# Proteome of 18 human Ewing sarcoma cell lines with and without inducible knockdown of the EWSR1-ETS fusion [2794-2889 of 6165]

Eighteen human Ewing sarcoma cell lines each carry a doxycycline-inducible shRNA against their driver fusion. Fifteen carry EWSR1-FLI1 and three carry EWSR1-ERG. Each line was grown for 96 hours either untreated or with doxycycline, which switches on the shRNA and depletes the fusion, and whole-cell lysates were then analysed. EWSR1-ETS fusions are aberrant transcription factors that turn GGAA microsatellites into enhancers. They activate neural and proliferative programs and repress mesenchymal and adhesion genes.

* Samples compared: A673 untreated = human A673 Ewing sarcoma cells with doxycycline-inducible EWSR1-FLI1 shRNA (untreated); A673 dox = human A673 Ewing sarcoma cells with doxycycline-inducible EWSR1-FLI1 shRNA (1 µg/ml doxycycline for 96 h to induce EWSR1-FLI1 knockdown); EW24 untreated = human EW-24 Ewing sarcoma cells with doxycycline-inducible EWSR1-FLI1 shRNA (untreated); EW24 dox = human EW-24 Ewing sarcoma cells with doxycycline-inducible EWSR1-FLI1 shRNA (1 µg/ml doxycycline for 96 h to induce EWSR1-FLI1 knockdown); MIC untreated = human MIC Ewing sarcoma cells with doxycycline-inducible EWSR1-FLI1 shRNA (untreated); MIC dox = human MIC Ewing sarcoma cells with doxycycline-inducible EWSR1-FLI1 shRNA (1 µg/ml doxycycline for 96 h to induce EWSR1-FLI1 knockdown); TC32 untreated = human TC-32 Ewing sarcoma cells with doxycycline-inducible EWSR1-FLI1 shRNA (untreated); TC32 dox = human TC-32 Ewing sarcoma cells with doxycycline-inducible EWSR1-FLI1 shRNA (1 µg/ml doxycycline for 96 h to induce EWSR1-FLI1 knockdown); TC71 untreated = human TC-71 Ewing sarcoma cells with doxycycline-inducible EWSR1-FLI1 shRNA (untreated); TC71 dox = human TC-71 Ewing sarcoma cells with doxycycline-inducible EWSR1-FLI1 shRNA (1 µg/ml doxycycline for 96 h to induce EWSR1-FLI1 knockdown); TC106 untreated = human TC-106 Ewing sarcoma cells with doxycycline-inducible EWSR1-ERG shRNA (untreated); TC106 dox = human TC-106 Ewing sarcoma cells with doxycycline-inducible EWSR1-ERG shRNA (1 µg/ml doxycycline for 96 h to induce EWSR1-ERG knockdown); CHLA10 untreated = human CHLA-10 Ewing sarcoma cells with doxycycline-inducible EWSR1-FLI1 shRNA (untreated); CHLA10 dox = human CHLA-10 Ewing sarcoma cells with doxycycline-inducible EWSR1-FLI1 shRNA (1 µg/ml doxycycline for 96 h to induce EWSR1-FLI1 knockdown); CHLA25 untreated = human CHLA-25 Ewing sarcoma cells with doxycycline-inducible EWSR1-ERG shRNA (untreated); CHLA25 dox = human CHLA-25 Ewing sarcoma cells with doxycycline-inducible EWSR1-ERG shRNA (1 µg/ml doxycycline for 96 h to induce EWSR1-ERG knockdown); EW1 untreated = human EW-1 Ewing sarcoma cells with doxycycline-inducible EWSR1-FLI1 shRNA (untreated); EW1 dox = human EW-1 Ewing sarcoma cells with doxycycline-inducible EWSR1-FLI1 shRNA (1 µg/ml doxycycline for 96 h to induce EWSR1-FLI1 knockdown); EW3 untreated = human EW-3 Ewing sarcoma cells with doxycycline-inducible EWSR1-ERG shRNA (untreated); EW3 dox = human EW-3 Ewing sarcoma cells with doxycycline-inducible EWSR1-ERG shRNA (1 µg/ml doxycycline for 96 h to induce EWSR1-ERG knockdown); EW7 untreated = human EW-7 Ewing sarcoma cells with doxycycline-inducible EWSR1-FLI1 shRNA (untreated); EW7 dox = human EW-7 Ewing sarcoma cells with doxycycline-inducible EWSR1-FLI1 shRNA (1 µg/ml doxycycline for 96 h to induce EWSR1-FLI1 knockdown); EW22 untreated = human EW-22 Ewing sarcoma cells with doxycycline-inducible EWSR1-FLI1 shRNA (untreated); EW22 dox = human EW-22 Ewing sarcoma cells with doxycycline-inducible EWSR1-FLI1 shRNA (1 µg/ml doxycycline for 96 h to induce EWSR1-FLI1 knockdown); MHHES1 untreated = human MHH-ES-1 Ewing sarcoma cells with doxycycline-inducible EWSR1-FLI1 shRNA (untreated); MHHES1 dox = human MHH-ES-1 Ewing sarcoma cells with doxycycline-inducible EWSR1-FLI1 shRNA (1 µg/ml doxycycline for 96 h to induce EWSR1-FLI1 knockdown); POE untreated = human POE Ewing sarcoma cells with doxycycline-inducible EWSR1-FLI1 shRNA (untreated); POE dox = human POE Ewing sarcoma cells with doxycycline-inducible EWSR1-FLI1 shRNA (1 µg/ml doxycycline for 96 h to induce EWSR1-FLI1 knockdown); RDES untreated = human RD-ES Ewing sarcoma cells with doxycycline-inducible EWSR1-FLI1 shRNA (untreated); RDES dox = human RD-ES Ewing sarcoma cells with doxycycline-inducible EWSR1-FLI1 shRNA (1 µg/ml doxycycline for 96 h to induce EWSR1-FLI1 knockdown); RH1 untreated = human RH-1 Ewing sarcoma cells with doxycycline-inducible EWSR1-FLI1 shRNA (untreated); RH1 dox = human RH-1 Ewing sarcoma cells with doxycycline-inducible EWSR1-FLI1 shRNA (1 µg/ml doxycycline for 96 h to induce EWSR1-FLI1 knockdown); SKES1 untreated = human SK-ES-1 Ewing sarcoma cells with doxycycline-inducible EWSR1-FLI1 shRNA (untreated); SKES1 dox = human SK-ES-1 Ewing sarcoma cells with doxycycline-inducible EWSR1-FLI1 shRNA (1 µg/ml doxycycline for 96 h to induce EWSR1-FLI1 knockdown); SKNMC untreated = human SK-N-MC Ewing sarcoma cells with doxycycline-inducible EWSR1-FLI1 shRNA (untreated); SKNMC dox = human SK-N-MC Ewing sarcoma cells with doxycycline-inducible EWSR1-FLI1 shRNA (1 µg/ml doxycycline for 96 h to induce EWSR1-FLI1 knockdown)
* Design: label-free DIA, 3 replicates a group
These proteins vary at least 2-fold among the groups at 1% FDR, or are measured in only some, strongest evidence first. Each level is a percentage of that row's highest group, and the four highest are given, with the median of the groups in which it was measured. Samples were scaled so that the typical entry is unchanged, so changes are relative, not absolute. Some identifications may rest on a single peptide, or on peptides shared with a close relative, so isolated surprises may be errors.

| Gene name | Protein | Levels |
| --- | --- | --- |
| TKT | Transketolase | TC106 dox (100), CHLA10 dox (77), CHLA10 untreated (71), SKES1 dox (70), median of 36 (47) |
| GOT2 | Aspartate aminotransferase, mitochondrial | EW1 dox (100), EW1 untreated (87), EW22 dox (84), RDES untreated (83), median of 36 (47) |
| HNRNPD | Heterogeneous nuclear ribonucleoprotein D0 | EW7 untreated (100), EW7 dox (94), EW3 untreated (84), EW3 dox (79), median of 36 (56) |
| ICAM5 | Intercellular adhesion molecule 5 | EW22 dox (100), EW22 untreated (69), EW1 dox (21), EW1 untreated (17), median of 12 (14) |
| TRAPPC5 | Trafficking protein particle complex subunit 5 | EW24 untreated (100), EW24 dox (93), SKES1 untreated (69), TC32 dox (65), median of 30 (52) |
| MORC2 | ATPase MORC2 | MHHES1 dox (100), SKES1 untreated (100), SKES1 dox (93), MIC dox (91), median of 36 (29) |
| NPEPPS | Puromycin-sensitive aminopeptidase | EW7 dox (100), EW7 untreated (75), EW3 dox (73), EW24 untreated (69), median of 36 (52) |
| BUD31 | Protein BUD31 homolog | RH1 untreated (100), RH1 dox (88), SKNMC untreated (86), SKNMC dox (85), median of 36 (42) |
| PABPC4 | Polyadenylate-binding protein 4 | TC71 untreated (100), EW1 untreated (97), SKES1 untreated (97), TC71 dox (94), median of 36 (61) |
| EPS15L1 | Epidermal growth factor receptor substrate 15-like 1 | CHLA10 untreated (100), CHLA10 dox (96), MHHES1 dox (58), A673 dox (55), median of 36 (39) |
| SNRPE | Small nuclear ribonucleoprotein E | MHHES1 untreated (100), A673 untreated (93), A673 dox (88), RDES untreated (82), median of 36 (60) |
| NAA35 | N-alpha-acetyltransferase 35, NatC auxiliary subunit | POE untreated (100), EW1 untreated (93), RH1 untreated (92), EW1 dox (84), median of 36 (55) |
| TRAPPC2L | Trafficking protein particle complex subunit 2-like protein | TC32 untreated (100), TC32 dox (98), EW7 dox (96), EW1 untreated (95), median of 30 (73) |
| RANBP3 | Ran-binding protein 3 | CHLA10 dox (100), CHLA10 untreated (96), POE dox (56), EW3 dox (53), median of 36 (37) |
| ARHGAP17 | Rho GTPase-activating protein 17 | CHLA25 untreated (100), CHLA25 dox (97), EW3 dox (63), EW3 untreated (62), median of 36 (42) |
| SRSF9 | Serine/arginine-rich splicing factor 9 | EW24 dox (100), POE dox (89), EW24 untreated (89), MHHES1 dox (78), median of 36 (45) |
| SIGMAR1 | Sigma non-opioid intracellular receptor 1 | TC106 dox (100), TC71 dox (86), TC106 untreated (86), EW1 dox (82), median of 36 (46) |
| TAF4 | Transcription initiation factor TFIID subunit 4 | EW7 untreated (100), MIC untreated (85), MIC dox (61), EW7 dox (60), median of 20 (23) |
| DYNC1LI2 | Cytoplasmic dynein 1 light intermediate chain 2 | RDES dox (100), CHLA25 dox (84), RDES untreated (83), A673 dox (78), median of 36 (49) |
| PPP1CC | Serine/threonine-protein phosphatase PP1-gamma catalytic subunit | CHLA10 untreated (100), CHLA10 dox (82), EW24 untreated (78), EW24 dox (73), median of 36 (48) |
| LAP3 | Cytosol aminopeptidase | EW7 dox (100), TC106 dox (97), TC106 untreated (83), EW7 untreated (70), median of 36 (44) |
| TEX10 | Testis-expressed protein 10 | EW3 dox (100), POE dox (84), EW3 untreated (78), SKNMC dox (77), median of 36 (61) |
| HAS1 | Hyaluronan synthase 1 | TC106 dox (100), TC106 untreated (97), CHLA25 untreated (73), CHLA25 dox (62), median of 36 (39) |
| LZIC | Protein LZIC | SKES1 dox (100), EW22 dox (95), EW22 untreated (90), SKES1 untreated (85), median of 36 (45) |
| TBL1XR1 | F-box-like/WD repeat-containing protein TBL1XR1 | EW3 untreated (100), MIC dox (95), TC32 dox (90), A673 untreated (85), median of 36 (58) |
| PFDN5 | Prefoldin subunit 5 | CHLA25 untreated (100), TC106 dox (95), TC106 untreated (80), EW7 untreated (68), median of 36 (40) |
| FNBP4 | Formin-binding protein 4 | TC71 untreated (100), TC71 dox (87), EW3 untreated (70), EW3 dox (66), median of 36 (42) |
| EEF1D | Elongation factor 1-delta | A673 dox (100), A673 untreated (92), TC106 untreated (71), RH1 untreated (70), median of 36 (49) |
| UTS2 | Urotensin-2 | RDES dox (100), A673 dox (79), EW22 dox (74), RDES untreated (67), median of 36 (39) |
| LRRC40 | Leucine-rich repeat-containing protein 40 | CHLA25 dox (100), EW22 untreated (100), SKES1 dox (94), CHLA25 untreated (93), median of 36 (64) |
| MRPS31 | Small ribosomal subunit protein mS31 | RH1 dox (100), RH1 untreated (88), TC71 untreated (75), CHLA10 untreated (72), median of 36 (43) |
| SND1 | Staphylococcal nuclease domain-containing protein 1 | EW22 dox (100), EW22 untreated (92), SKNMC dox (90), SKNMC untreated (89), median of 36 (58) |
| DLAT | Dihydrolipoyllysine-residue acetyltransferase component of pyruvate dehydrogenase complex, mitochondrial | EW1 dox (100), SKNMC untreated (92), MHHES1 dox (91), SKNMC dox (87), median of 36 (54) |
| HM13 | Signal peptide peptidase | EW1 dox (100), RDES dox (93), EW22 dox (84), A673 dox (79), median of 36 (45) |
| TCEA1 | Transcription elongation factor A protein 1 | MHHES1 dox (100), CHLA10 untreated (84), MHHES1 untreated (82), CHLA10 dox (79), median of 36 (49) |
| MLF2 | Myeloid leukemia factor 2 | CHLA10 dox (100), EW24 untreated (95), CHLA10 untreated (88), EW24 dox (76), median of 28 (63) |
| CHMP6 | Charged multivesicular body protein 6 | MHHES1 dox (100), SKES1 dox (84), EW7 dox (81), MHHES1 untreated (79), median of 26 (51) |
| TRAFD1 | TRAF-type zinc finger domain-containing protein 1 | POE dox (100), POE untreated (85), EW24 dox (54), TC71 dox (53), median of 34 (31) |
| MAP3K21 | Mitogen-activated protein kinase kinase kinase 21 | EW7 dox (100), CHLA25 dox (97), CHLA25 untreated (89), RDES dox (75), median of 36 (50) |
| THOC3 | THO complex subunit 3 | TC106 untreated (100), TC106 dox (91), MIC untreated (76), EW3 dox (68), median of 36 (41) |
| PA2G4 | Proliferation-associated protein 2G4 | TC71 untreated (100), TC106 untreated (83), TC71 dox (79), SKNMC untreated (75), median of 36 (51) |
| Q6ZSR9 | Uncharacterized protein FLJ45252 | RH1 untreated (100), RH1 dox (94), EW3 dox (64), EW3 untreated (59), median of 12 (52) |
| PHKA2 | Phosphorylase b kinase regulatory subunit alpha, liver isoform | EW3 dox (100), CHLA25 dox (89), MIC untreated (88), TC71 dox (88), median of 34 (49) |
| VAPB | Vesicle-associated membrane protein-associated protein B/C | EW7 dox (100), EW7 untreated (83), CHLA25 dox (74), RDES dox (71), median of 36 (44) |
| FLAD1 | FAD synthase | CHLA10 dox (100), CHLA10 untreated (94), TC32 untreated (85), CHLA25 dox (80), median of 36 (45) |
| TXNDC17 | Thioredoxin domain-containing protein 17 | SKNMC untreated (100), SKES1 dox (88), SKNMC dox (87), SKES1 untreated (79), median of 36 (48) |
| UBAP2 | Ubiquitin-associated protein 2 | TC106 untreated (100), TC32 untreated (89), TC106 dox (87), EW1 untreated (84), median of 34 (44) |
| RECQL | ATP-dependent DNA helicase Q1 | RH1 dox (100), RH1 untreated (86), A673 untreated (68), RDES dox (67), median of 36 (41) |
| ZFR | Zinc finger RNA-binding protein | EW3 untreated (100), EW1 dox (86), EW3 dox (86), EW1 untreated (85), median of 36 (38) |
| NAA30 | N-alpha-acetyltransferase 30 | RH1 untreated (100), POE untreated (78), RH1 dox (73), RDES untreated (71), median of 32 (43) |
| SEC16A | Protein transport protein Sec16A | POE dox (100), CHLA25 dox (97), POE untreated (96), CHLA25 untreated (90), median of 36 (49) |
| CLNS1A | Methylosome subunit pICln | TC71 dox (100), MHHES1 untreated (92), MHHES1 dox (83), CHLA25 untreated (75), median of 36 (28) |
| MTERF4 | Transcription termination factor 4, mitochondrial | MHHES1 dox (100), POE dox (72), POE untreated (65), EW1 dox (63), median of 18 (39) |
| RNF123 | E3 ubiquitin-protein ligase RNF123 | TC106 untreated (100), SKES1 untreated (93), EW22 untreated (81), SKES1 dox (79), median of 36 (47) |
| EIF1 | Eukaryotic translation initiation factor 1 | TC106 untreated (100), TC106 dox (92), TC32 untreated (79), SKNMC untreated (58), median of 36 (24) |
| RAB6A | Ras-related protein Rab-6A | CHLA25 dox (100), CHLA25 untreated (87), MHHES1 dox (72), A673 dox (69), median of 36 (34) |
| ZCCHC8 | Zinc finger CCHC domain-containing protein 8 | MHHES1 untreated (100), MHHES1 dox (64), TC71 untreated (61), SKNMC untreated (58), median of 32 (42) |
| LEMD2 | LEM domain-containing protein 2 | RDES dox (100), A673 dox (96), MHHES1 dox (96), EW7 dox (90), median of 36 (61) |
| CALCRL | Calcitonin gene-related peptide type 1 receptor | MHHES1 dox (100), TC71 dox (83), MHHES1 untreated (78), TC71 untreated (65), median of 12 (19) |
| MAPK14 | Mitogen-activated protein kinase 14 | CHLA10 untreated (100), CHLA10 dox (93), EW7 untreated (78), EW7 dox (75), median of 36 (39) |
| TAF7 | Transcription initiation factor TFIID subunit 7 | SKNMC untreated (100), SKNMC dox (95), TC32 untreated (72), TC32 dox (71), median of 22 (50) |
| SPATS2 | Spermatogenesis-associated serine-rich protein 2 | POE untreated (100), RDES dox (92), POE dox (90), RDES untreated (71), median of 36 (37) |
| FANCI | Fanconi anemia group I protein | MHHES1 dox (100), SKNMC untreated (100), MIC untreated (100), MIC dox (99), median of 36 (58) |
| TIMM21 | Mitochondrial import inner membrane translocase subunit Tim21 | EW1 untreated (100), EW1 dox (93), TC71 untreated (76), EW24 untreated (69), median of 32 (37) |
| NECAP1 | Adaptin ear-binding coat-associated protein 1 | POE untreated (100), POE dox (90), TC106 untreated (63), TC106 dox (58), median of 24 (41) |
| NAA20 | N-alpha-acetyltransferase 20 | EW24 untreated (100), EW24 dox (88), POE untreated (81), TC71 untreated (69), median of 28 (51) |
| DDX23 | Probable ATP-dependent RNA helicase DDX23 | SKES1 dox (100), SKES1 untreated (94), EW24 untreated (80), SKNMC dox (76), median of 36 (57) |
| CXCR4 | C-X-C chemokine receptor type 4 | CHLA25 untreated (100), EW3 dox (90), CHLA25 dox (79), EW3 untreated (64), median of 10 (26) |
| SPOUT1 | 28S rRNA (uridine-N(3))-methyltransferase | SKES1 untreated (100), EW1 untreated (74), SKES1 dox (73), TC71 untreated (71), median of 34 (40) |
| IPO8 | Importin-8 | CHLA10 dox (100), MIC dox (78), SKES1 dox (70), MIC untreated (68), median of 36 (43) |
| CLASRP | CLK4-associating serine/arginine rich protein | EW22 dox (100), CHLA25 dox (100), TC71 dox (95), A673 dox (92), median of 16 (47) |
| NCBP2 | Nuclear cap-binding protein subunit 2 | CHLA10 untreated (100), CHLA10 dox (97), SKES1 dox (89), SKES1 untreated (87), median of 36 (54) |
| HDLBP | Vigilin | POE untreated (100), A673 dox (100), RH1 dox (96), POE dox (92), median of 36 (48) |
| NDUFB3 | NADH dehydrogenase [ubiquinone] 1 beta subcomplex subunit 3 | TC71 untreated (100), EW3 untreated (92), CHLA10 untreated (90), CHLA10 dox (90), median of 32 (66) |
| SLC35E1 | Solute carrier family 35 member E1 | CHLA10 untreated (100), CHLA10 dox (90), EW1 dox (72), EW7 dox (66), median of 26 (49) |
| NCDN | Neurochondrin | MHHES1 untreated (100), POE untreated (91), MIC dox (86), SKES1 dox (86), median of 36 (47) |
| NUDCD1 | NudC domain-containing protein 1 | TC71 untreated (100), TC71 dox (95), SKES1 untreated (55), MHHES1 dox (55), median of 36 (38) |
| PPP6R3 | Serine/threonine-protein phosphatase 6 regulatory subunit 3 | SKNMC untreated (100), SKNMC dox (94), CHLA25 untreated (93), CHLA25 dox (89), median of 36 (53) |
| AP3M1 | AP-3 complex subunit mu-1 | SKNMC untreated (100), SKNMC dox (99), POE untreated (92), POE dox (89), median of 36 (54) |
| EHHADH | Peroxisomal bifunctional enzyme | EW7 dox (100), CHLA25 untreated (91), EW7 untreated (79), TC106 dox (78), median of 36 (50) |
| LPCAT3 | Lysophospholipid acyltransferase 5 | POE dox (100), RH1 dox (94), POE untreated (88), EW1 dox (84), median of 32 (43) |
| KIF20B | Kinesin-like protein KIF20B | EW22 untreated (100), EW22 dox (55), TC71 untreated (28), EW3 untreated (23), median of 10 (14) |
| TBC1D10A | TBC1 domain family member 10A | POE untreated (100), EW7 untreated (86), POE dox (66), SKNMC untreated (60), median of 12 (46) |
| SCRN2 | Secernin-2 | TC71 untreated (100), TC71 dox (61), TC32 dox (4), TC32 untreated (3) |
| SKIC3 | Superkiller complex protein 3 | SKNMC dox (100), SKNMC untreated (92), EW22 untreated (92), EW22 dox (89), median of 36 (55) |
| ORC2 | Origin recognition complex subunit 2 | RH1 untreated (100), RH1 dox (94), TC71 untreated (83), MIC untreated (60), median of 30 (31) |
| F13A1 | Coagulation factor XIII A chain | TC106 dox (100), TC106 untreated (88), EW3 dox (67), EW3 untreated (62), median of 8 (26) |
| PDHA1 | Pyruvate dehydrogenase E1 component subunit alpha, somatic form, mitochondrial | EW22 dox (100), SKES1 dox (86), CHLA25 dox (81), EW22 untreated (77), median of 36 (49) |
| TMED7 | Transmembrane emp24 domain-containing protein 7 | A673 dox (100), RDES dox (94), MHHES1 dox (89), TC106 dox (81), median of 36 (54) |
| B4GALT1 | Beta-1,4-galactosyltransferase 1 | MHHES1 dox (100), A673 untreated (64), A673 dox (59), MHHES1 untreated (51), median of 16 (28) |
| ZNF629 | Zinc finger protein 629 | POE dox (100), TC71 untreated (64), POE untreated (59), TC71 dox (52), median of 16 (22) |
| ESD | S-formylglutathione hydrolase | TC71 untreated (100), TC71 dox (90), CHLA25 untreated (84), CHLA25 dox (80), median of 36 (43) |
| P4HA2 | Prolyl 4-hydroxylase subunit alpha-2 | RDES dox (100), SKES1 dox (93), SKES1 untreated (77), EW22 dox (67), median of 16 (28) |
| MT-ATP6 | ATP synthase F(0) complex subunit a | EW7 dox (100), TC71 untreated (92), TC71 dox (89), POE dox (85), median of 36 (60) |
| YWHAE | 14-3-3 protein epsilon | MHHES1 untreated (100), MHHES1 dox (98), SKNMC untreated (89), SKNMC dox (83), median of 36 (56) |
| PPIL4 | Peptidyl-prolyl cis-trans isomerase-like 4 | CHLA10 dox (100), SKNMC dox (99), EW22 dox (94), SKNMC untreated (92), median of 34 (61) |